## Plasma proteins across the first four hours of LPS endotoxemia in mice

Mice were injected intraperitoneally with a high dose of bacterial lipopolysaccharide (LPS, 9 mg/kg) or with saline, and blood plasma was collected 1, 2, 3 or 4 hours later. LPS, from the outer membrane of Gram-negative bacteria, activates Toll-like receptor 4 and triggers a systemic inflammatory response that resembles early sepsis. The seven most abundant plasma proteins were removed before tandem-mass-tag analysis so that lower-abundance proteins could be seen.

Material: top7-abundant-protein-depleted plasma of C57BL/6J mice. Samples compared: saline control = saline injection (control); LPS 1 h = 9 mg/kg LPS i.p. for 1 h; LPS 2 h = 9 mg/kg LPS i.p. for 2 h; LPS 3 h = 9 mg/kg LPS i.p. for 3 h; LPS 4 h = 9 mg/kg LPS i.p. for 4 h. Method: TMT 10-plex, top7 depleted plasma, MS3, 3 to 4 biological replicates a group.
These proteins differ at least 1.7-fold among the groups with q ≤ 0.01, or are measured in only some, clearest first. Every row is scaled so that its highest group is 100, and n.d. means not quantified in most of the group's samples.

gene	protein	saline control	LPS 1 h	LPS 2 h	LPS 3 h	LPS 4 h
Igfbp1	Insulin-like growth factor-binding protein 1	4	43	100	81	76
Saa3	Serum amyloid A-3 protein	5	3	18	52	100
Cxcl1	Growth-regulated alpha protein	6	56	98	100	83
Cxcl10	C-X-C motif chemokine 10	6	5	33	62	100
Ngp	Neutrophilic granule protein	11	96	100	53	55
Mt2	Metallothionein-2	50	7	57	79	100
Ccl2	C-C motif chemokine 2	11	33	93	100	93
Ccl7	C-C motif chemokine 7	11	22	86	100	92
Mmp8	Neutrophil collagenase	15	100	53	37	24
Col3a1	Collagen alpha-1(III) chain	100	67	50	30	23
Cd14	Monocyte differentiation antigen CD14	17	24	45	78	100
Chil3	Chitinase-like protein 3	19	100	80	74	44
Mpo	Myeloperoxidase	21	42	91	84	100
Sele	E-selectin	100	33	56	72	81
Cxcl2	C-X-C motif chemokine 2	n.d.	100	76	46	26
C9	Complement component C9	29	100	72	55	68
Mbl2	Mannose-binding protein C	100	98	53	53	41
Postn	Periostin	63	100	54	52	41
Lamp2	Lysosome-associated membrane glycoprotein 2	100	40	63	65	69

Cxcl2, a neutrophil chemoattractant, peaks at 1 hour and then declines, while Cxcl1, Ccl2 and Ccl7 peak at 2 to 3 hours. The neutrophil granule proteins Mmp8 and Chil3 are highest at 1 hour and Ngp at 1 to 2 hours. The acute-phase protein Saa3, Cxcl10 and Cd14 climb steadily to reach their highest levels at 4 hours, and myeloperoxidase, after a sharp rise by 2 hours, is also highest at 4 hours.